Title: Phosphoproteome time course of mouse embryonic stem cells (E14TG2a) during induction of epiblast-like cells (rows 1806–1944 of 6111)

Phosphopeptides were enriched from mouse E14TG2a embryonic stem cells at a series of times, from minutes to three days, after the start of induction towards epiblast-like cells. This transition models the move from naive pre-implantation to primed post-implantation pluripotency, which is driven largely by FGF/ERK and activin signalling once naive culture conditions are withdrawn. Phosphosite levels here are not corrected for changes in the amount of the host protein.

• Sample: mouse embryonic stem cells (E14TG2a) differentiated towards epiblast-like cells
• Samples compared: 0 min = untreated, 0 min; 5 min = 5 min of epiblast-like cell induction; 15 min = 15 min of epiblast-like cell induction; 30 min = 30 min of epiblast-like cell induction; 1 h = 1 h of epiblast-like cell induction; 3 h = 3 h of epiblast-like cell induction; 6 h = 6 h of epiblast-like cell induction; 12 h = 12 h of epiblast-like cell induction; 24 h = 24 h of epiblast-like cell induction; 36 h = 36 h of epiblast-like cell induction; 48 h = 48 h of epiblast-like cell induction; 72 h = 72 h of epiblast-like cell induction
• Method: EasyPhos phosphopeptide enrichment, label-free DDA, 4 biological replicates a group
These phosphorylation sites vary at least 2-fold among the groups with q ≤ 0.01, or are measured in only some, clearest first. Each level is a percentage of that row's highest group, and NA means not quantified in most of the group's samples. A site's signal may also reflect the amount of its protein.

Gene name	Residue	Accession	Protein name	0 min	5 min	15 min	30 min	1 h	3 h	6 h	12 h	24 h	36 h	48 h	72 h
Znf608	S420 and/or S423	Q56A10	Zinc finger protein 608	NA	NA	NA	NA	NA	NA	NA	NA	NA	14	40	100
Golm1	S319	Q91XA2	Golgi membrane protein 1	NA	20	27	22	16	29	38	78	100	66	77	68
Ranbp3	S148	Q9CT10	Ran-binding protein 3	32	70	83	87	100	77	47	30	30	42	40	31
Serbp1	S329	Q9CY58	SERPINE1 mRNA-binding protein 1	63	52	82	73	21	NA	NA	9	NA	27	46	100
Washc2	S870	Q6PGL7	WASH complex subunit 2	NA	80	100	NA	NA	5	NA	NA	NA	14	NA	NA
Ppfibp1	S961	Q8C8U0	Liprin-beta-1	13	82	72	100	77	58	46	48	38	56	45	55
Q91Z58	S980	Q91Z58	Uncharacterized protein C6orf132 homolog	NA	NA	NA	NA	NA	NA	12	NA	NA	10	40	100
Pan3	T350	Q640Q5	PAN2-PAN3 deadenylation complex subunit Pan3	93	37	28	24	32	69	92	100	96	47	85	78
Sbno1	S691	Q689Z5	Protein strawberry notch homolog 1	17	14	13	6	34	13	37	48	51	19	31	100
Toe1	S349	Q9D2E2	Target of EGR1 protein 1	36	100	89	92	10	26	30	21	25	48	41	34
Prkaa1	S496	Q5EG47	5'-AMP-activated protein kinase catalytic subunit alpha-1	61	100	80	79	49	35	19	24	NA	NA	35	NA
Cast	S219	P51125	Calpastatin	75	90	100	75	72	63	66	43	55	47	20	25
Tle4	S250	Q62441	Transducin-like enhancer protein 4	23	28	22	79	67	44	58	70	100	97	58	22
Sh2b3	T307 and/or S309	O09039	SH2B adapter protein 3	NA	NA	11	NA	NA	44	72	100	54	40	32	30
Tpr	T727	F6ZDS4	Nucleoprotein TPR	NA	67	100	92	71	26	22	17	NA	25	18	29
Ccdc18	S1354	Q640L5	Coiled-coil domain-containing protein 18	NA	100	61	79	63	31	NA	NA	NA	21	NA	NA
Gm28043	S157 and/or S158	E0CXC2	E3 ubiquitin-protein ligase RNF8	24	59	91	100	62	NA	22	NA	23	29	19	24
Tns1	S1461	E9Q0S6	Tensin-1	43	NA	NA	38	50	44	64	100	65	11	NA	NA
Smtnl2	S248	Q8CI12	Smoothelin-like protein 2	33	46	100	77	42	25	30	14	10	NA	NA	NA
Eif3b	S90	Q8JZQ9	Eukaryotic translation initiation factor 3 subunit B	56	70	42	NA	97	71	84	9	3	88	100	40
Fat1	S4475	F2Z4A3	FAT atypical cadherin 1	28	16	12	17	NA	31	66	100	76	50	56	48
Atf7ip	S511	Q7TT18	Activating transcription factor 7-interacting protein 1	43	40	36	41	24	29	47	59	68	100	90	62
Eef2k	S444	O08796	Eukaryotic elongation factor 2 kinase	60	88	100	NA	NA	NA	NA	14	NA	NA	NA	42
Tbc1d1	S579	Q60949	TBC1 domain family member 1	NA	16	18	48	NA	18	24	37	100	67	26	21
Dock5	S1778	B2RY04	Dedicator of cytokinesis protein 5	NA	74	100	34	31	27	23	17	14	24	8	9
Brd9	S570	Q3UQU0	Bromodomain-containing protein 9	26	61	32	39	100	92	79	74	13	50	6	37
Pphln1	S224	Q8K2H1	Periphilin-1	NA	10	NA	NA	NA	NA	NA	NA	11	82	100	NA
Tet2	S15	Q4JK59	Methylcytosine dioxygenase TET2	84	83	75	100	87	74	71	55	37	17	NA	NA
Rell1	S248	Q8K2J7	RELT-like protein 1	13	53	38	58	58	50	91	100	30	18	16	13
Erf	T529	P70459	ETS domain-containing transcription factor ERF	68	NA	65	100	66	20	10	NA	NA	NA	NA	NA
Zic5	S537	Q7TQ40	Zinc finger protein ZIC 5	36	29	33	38	51	25	24	29	50	58	74	100
Slx9	S38	P58468	Ribosome biogenesis protein SLX9 homolog	58	97	100	87	72	41	31	30	30	41	46	45
Slc38a4	S49	Q8R1S9	Sodium-coupled neutral amino acid transporter 4	40	35	26	33	23	28	35	66	79	100	95	28
Stard10	S284	Q9JMD3	START domain-containing protein 10	15	NA	NA	NA	20	15	NA	NA	22	NA	37	100
Ajuba	S129	Q91XC0	LIM domain-containing protein ajuba	12	36	28	56	41	41	54	57	84	100	32	40
Nhsl1	S1373	Q8CAF4	NHS-like protein 1	94	76	74	65	100	84	52	56	10	14	13	NA
Ddx17	S492	Q501J6	Probable ATP-dependent RNA helicase DDX17	19	100	68	57	30	26	28	24	22	47	32	17
Nup35	S73	Q8R4R6	Nucleoporin NUP35	37	41	46	29	43	52	54	47	75	100	73	57
Eif4enif1	S73	Q9EST3	Eukaryotic translation initiation factor 4E transporter	21	56	26	49	63	62	73	82	100	73	89	58
Mcm3	S738	P25206	DNA replication licensing factor MCM3	39	35	40	34	30	26	23	20	23	20	100	94
Szt2	S1385	A2A9C3	KICSTOR complex protein SZT2	NA	91	100	88	82	44	20	NA	25	36	38	25
Atn1	S77	O35126	Atrophin-1	48	74	68	98	100	89	71	61	48	32	31	31
Ttn	S34063 and/or S34065	A2ASS6	Titin	25	27	27	24	25	23	20	21	44	100	82	27
Eif4ebp1	Y33	Q60876	Eukaryotic translation initiation factor 4E-binding protein 1	NA	NA	NA	NA	57	20	40	27	31	100	51	3
Tjp3	S103	Q9QXY1	Tight junction protein ZO-3	17	11	13	NA	NA	NA	10	NA	NA	12	18	100
Mdc1	T943	Q5PSV9	Mediator of DNA damage checkpoint protein 1	15	29	33	18	19	45	62	47	66	94	100	85
Fry	S1940	E9Q8I9	Protein furry homolog	NA	80	83	87	73	100	82	41	17	NA	NA	NA
Pum2	S87	Q80U58	Pumilio homolog 2	NA	NA	NA	NA	NA	9	10	29	58	100	10	38
Kmt2d	T2186	Q6PDK2	Histone-lysine N-methyltransferase 2D	NA	89	100	88	98	NA	NA	NA	32	27	NA	22
Tex14	S1449	Q7M6U3	Inactive serine/threonine-protein kinase TEX14	75	49	37	53	51	46	54	56	74	98	100	21
Akirin2	S55	B1AXD8	Akirin-2	36	17	16	16	17	40	48	65	69	100	35	47
Jmjd1c	S474	Q69ZK6	Probable JmjC domain-containing histone demethylation protein 2C	NA	17	NA	19	21	32	46	55	70	91	68	100
Tp53bp1	S965	P70399	TP53-binding protein 1	NA	21	21	NA	19	30	26	28	41	71	85	100
Kdm2b	S885	Q6P1G2	Lysine-specific demethylase 2B	19	14	11	26	22	NA	NA	100	NA	NA	41	29
Eif4b	S93	Q8BGD9	Eukaryotic translation initiation factor 4B	35	40	28	15	50	58	54	56	63	69	91	100
Rrp9	S53	Q91WM3	U3 small nucleolar RNA-interacting protein 2	42	37	26	23	20	25	31	47	43	66	100	64
Map3k4	S116	O08648	Mitogen-activated protein kinase kinase kinase 4	NA	21	21	16	14	27	54	98	60	100	66	97
Enah	T721	Q03173	Protein enabled homolog	100	47	NA	21	27	NA	68	85	99	66	48	24
Cast	S303	P51125	Calpastatin	31	100	95	91	75	47	24	21	18	27	17	9
Aff1	S191 and/or S197	O88573	AF4/FMR2 family member 1	100	88	96	95	95	91	89	69	29	8	26	37
Cobl	S50	Q5NBX1	Protein cordon-bleu	100	42	17	12	NA	8	10	15	15	12	6	NA
Nisch	S545	Q80TM9	Nischarin	23	17	21	30	39	44	69	100	67	92	49	28
Marcks	S138	P26645	Myristoylated alanine-rich C-kinase substrate	12	76	69	60	68	32	26	27	63	100	62	100
Ccp110	S382	Q7TSH4	Centriolar coiled-coil protein of 110 kDa	100	73	55	21	15	9	11	16	20	15	22	11
Ranbp2	S2087	Q9ERU9	E3 SUMO-protein ligase RanBP2	32	59	91	100	55	100	38	25	21	17	30	12
Frmd5	S351	Q6P5H6	FERM domain-containing protein 5	NA	NA	NA	19	NA	NA	NA	16	30	69	66	100
Ptpn14	T579	Q62130	Tyrosine-protein phosphatase non-receptor type 14	52	29	14	NA	NA	NA	20	27	47	50	43	100
Tex2	S165	Q6ZPJ0	Testis-expressed protein 2	32	57	44	70	74	64	51	83	100	76	65	28
Plekhg1	S669	F6S200	Pleckstrin homology domain containing, family G (with RhoGef domain) member 1	24	83	100	61	50	38	23	24	39	37	18	10
Rbm7	S136	Q9CQT2	RNA-binding protein 7	100	84	45	29	NA	NA	NA	NA	NA	NA	8	NA
Mast3	S937	Q3U214	Microtubule-associated serine/threonine-protein kinase 3	42	74	100	54	27	NA	7	NA	NA	NA	NA	NA
Efs	S300	Q64355	Embryonal Fyn-associated substrate	NA	NA	NA	NA	NA	NA	10	16	NA	100	85	NA
Secisbp2	S229	Q3U1C4	Selenocysteine insertion sequence-binding protein 2	40	100	91	63	75	30	20	NA	22	33	NA	NA
Arhgap12	S213	Q8C0D4	Rho GTPase-activating protein 12	43	30	17	36	36	49	87	100	83	79	94	80
Kif23	S160	E9Q5G3	Kinesin-like protein KIF23	40	16	21	NA	20	29	19	41	53	56	91	100
Ddah1	S33	Q9CWS0	N(G),N(G)-dimethylarginine dimethylaminohydrolase 1	68	58	70	88	100	72	71	66	64	41	30	24
Atad2b	S16	E9Q166	ATPase family, AAA domain containing 2B	86	51	93	52	85	100	96	60	43	34	26	29
Ppp1r1a	S6	Q9ERT9	Protein phosphatase 1 regulatory subunit 1A	20	19	28	32	38	40	37	52	58	80	100	87
Nolc1	T212	E9Q5C9	Nucleolar and coiled-body phosphoprotein 1	28	24	24	19	44	45	51	40	63	100	72	57
Trps1	S178	Q925H1	Zinc finger transcription factor Trps1	100	78	82	91	73	82	81	65	46	31	20	NA
Rbm3	S133	O89086	RNA-binding protein 3	8	NA	20	15	23	17	15	34	44	100	62	47
Niban1	S595	Q3UW53	Protein Niban 1	15	19	14	12	26	47	68	100	63	35	18	28
Macf1	S6924	E9PVY8	Microtubule-actin cross-linking factor 1	29	28	28	29	22	35	57	58	64	100	62	42
Zc3h7b	S217	F8VPP8	Zinc finger CCCH type containing 7B	NA	48	76	100	69	34	NA	NA	NA	NA	8	14
Peak1	Y632 and/or Y638	Q69Z38	Inactive tyrosine-protein kinase PEAK1	50	21	NA	53	97	100	76	53	27	18	25	23
Gm8356	S30	K7N759		26	NA	16	15	30	27	25	26	27	53	86	100
Matr3	S9	Q8K310	Matrin-3	37	47	34	16	NA	NA	23	29	30	26	100	54
Pard3	S225	Q99NH2	Partitioning defective 3 homolog	NA	16	18	36	28	40	61	85	70	100	64	44
Map1b	S1911	P14873	Microtubule-associated protein 1B	27	41	53	44	50	41	37	35	48	87	100	90
Ralgps2	S308	Q9ERD6	Ras-specific guanine nucleotide-releasing factor RalGPS2	54	26	25	25	25	57	81	94	74	80	86	100
Kif2a	S694	P28740	Kinesin-like protein KIF2A	NA	NA	7	NA	NA	NA	NA	NA	NA	8	100	79
Snx29	S642	Q9D3S3	Sorting nexin-29	70	88	66	100	86	47	28	NA	23	NA	16	40
Ceacam1	T502	P31809	Carcinoembryonic antigen-related cell adhesion molecule 1	18	55	67	89	87	76	100	60	52	NA	NA	NA
Dnmt3b	S327	O88509	DNA (cytosine-5)-methyltransferase 3B	NA	NA	NA	NA	NA	NA	NA	NA	13	39	81	100
Rbm14	S520	Q8C2Q3	RNA-binding protein 14	21	22	24	25	36	48	85	100	51	66	44	42
Ticrr	S1322	Q8BQ33	Treslin	NA	100	85	92	84	42	NA	NA	NA	17	NA	NA
Map2	S1799	P20357	Microtubule-associated protein 2	NA	69	85	36	21	38	16	15	9	14	36	100
Atad2b	S85	E9Q166	ATPase family, AAA domain containing 2B	65	56	59	77	83	100	74	51	57	6	30	20
Plekho2	S395	Q8K124	Pleckstrin homology domain-containing family O member 2	100	25	NA	15	18	51	76	53	92	64	40	19
Cby1	S20	Q9D1C2	Protein chibby homolog 1	24	33	18	18	33	10	32	35	30	41	100	76
Nvl	S201	Q9DBY8	Nuclear valosin-containing protein-like	45	43	38	17	32	41	54	36	52	100	79	93
Garem1	S609	Q3UFT3	GRB2-associated and regulator of MAPK protein	14	47	48	62	61	100	82	75	68	55	63	37
Srrm2	S1577	Q8BTI8	Serine/arginine repetitive matrix protein 2	12	20	14	20	24	45	44	56	30	47	87	100
Myo18a	S72	Q9JMH9	Unconventional myosin-XVIIIa	100	37	9	39	NA	38	40	41	41	NA	NA	NA
Mtbp	T629	Q8BJS8	Mdm2-binding protein	45	100	86	77	44	28	36	NA	NA	NA	NA	14
Map1a	S2209	Q9QYR6	Microtubule-associated protein 1A	28	69	76	85	84	66	34	21	43	98	70	100
Dnmt3l	S24	Q9CWR8	DNA (cytosine-5)-methyltransferase 3-like	NA	NA	NA	NA	NA	NA	NA	17	74	100	78	21
Gins2	S182	Q9D600	DNA replication complex GINS protein PSF2	26	27	29	35	32	21	19	25	23	29	100	46
Lire1	S17	P11260	LINE-1 retrotransposable element ORF1 protein	13	52	43	54	64	93	75	70	63	100	18	5
Kctd3	S793	Q8BFX3	BTB/POZ domain-containing protein KCTD3	NA	20	46	38	48	37	16	15	50	100	40	NA
Slc16a3	S430	P57787	Monocarboxylate transporter 4	NA	NA	NA	NA	12	15	NA	NA	52	79	100	96
Bod1l	S637	E9Q6J5	Biorientation of chromosomes in cell division protein 1-like 1	9	52	75	92	78	37	58	50	47	100	69	50
Bag3	T291	Q9JLV1	BAG family molecular chaperone regulator 3	84	58	47	49	39	54	93	100	85	56	37	26
Cdr2	S104	P97817	Cerebellar degeneration-related protein 2	37	23	21	26	27	31	34	48	54	59	100	70
Birc6	S584	O88738	Baculoviral IAP repeat-containing protein 6	14	11	20	22	29	85	44	76	69	44	100	98
Znf609	S575	Q8BZ47	Zinc finger protein 609	61	44	36	35	34	40	46	51	67	82	95	100
Gnl1	S33	P36916	Guanine nucleotide-binding protein-like 1	25	15	26	26	53	81	65	61	43	52	47	100
Csnk1d	T347	Q9DC28	Casein kinase I isoform delta	36	65	54	100	84	29	20	26	38	43	31	20
Gja1	S325	P23242	Gap junction alpha-1 protein	NA	NA	NA	NA	NA	NA	NA	16	37	61	59	100
Styxl2	S1029	Q148W8	Serine/threonine/tyrosine-interacting-like protein 2	69	48	17	39	42	31	57	100	77	39	NA	NA
Add3	S673	Q9QYB5	Gamma-adducin	16	58	65	95	100	74	51	33	42	17	13	14
C2cd2l	S660	Q80X80	Phospholipid transfer protein C2CD2L	100	90	67	93	93	92	25	72	23	17	11	NA
Sh3pxd2a	S1034	O89032	SH3 and PX domain-containing protein 2A	100	57	36	NA	15	NA	35	31	31	NA	NA	NA
Dcp1a	S335 and/or S339	Q91YD3	mRNA-decapping enzyme 1A	18	63	90	91	100	77	21	23	17	20	17	39
Dock7	S182	Q8R1A4	Dedicator of cytokinesis protein 7	30	33	23	39	25	33	41	56	46	78	100	72
Psmd11	S14	Q8BG32	26S proteasome non-ATPase regulatory subunit 11	100	47	39	20	16	24	NA	NA	18	NA	NA	NA
Brpf3	S402	B2KF05	Bromodomain and PHD finger-containing protein 3	93	99	96	100	50	98	70	52	29	NA	18	35
Rtn4	S167	Q99P72	Reticulon-4	27	79	100	93	99	43	35	24	22	24	14	27
Atad2b	S80	E9Q166	ATPase family, AAA domain containing 2B	63	37	84	76	92	69	100	60	29	17	5	18
Arid3a	S101	Q62431	AT-rich interactive domain-containing protein 3A	76	77	82	100	89	62	58	55	34	NA	NA	25
Depdc5	S496	P61460	GATOR1 complex protein DEPDC5	25	NA	19	14	33	77	98	95	100	81	65	24
Chd9	S653	Q8BYH8	Chromodomain-helicase-DNA-binding protein 9	30	28	29	19	31	26	28	35	48	71	83	100
Tmf1	S334	B9EKI3	TATA element modulatory factor	82	70	71	100	78	82	73	67	44	49	32	44
Bag3	S382	Q9JLV1	BAG family molecular chaperone regulator 3	65	100	68	86	52	55	70	61	51	51	42	18
Srrm2	S1216	Q8BTI8	Serine/arginine repetitive matrix protein 2	35	36	36	35	32	26	20	20	30	32	100	68
Uba1	S46	Q02053	Ubiquitin-like modifier-activating enzyme 1	30	83	79	100	98	49	39	31	23	23	20	29
Dlg5	S861	E9Q9R9	Disks large homolog 5	100	32	16	7	36	29	39	74	54	5	18	8
Ptbp1	S52	P17225	Polypyrimidine tract-binding protein 1	46	74	95	98	100	55	47	24	24	32	16	34
Rbmxl2	S345	Q9DAE2		58	66	91	100	74	66	72	61	62	56	45	25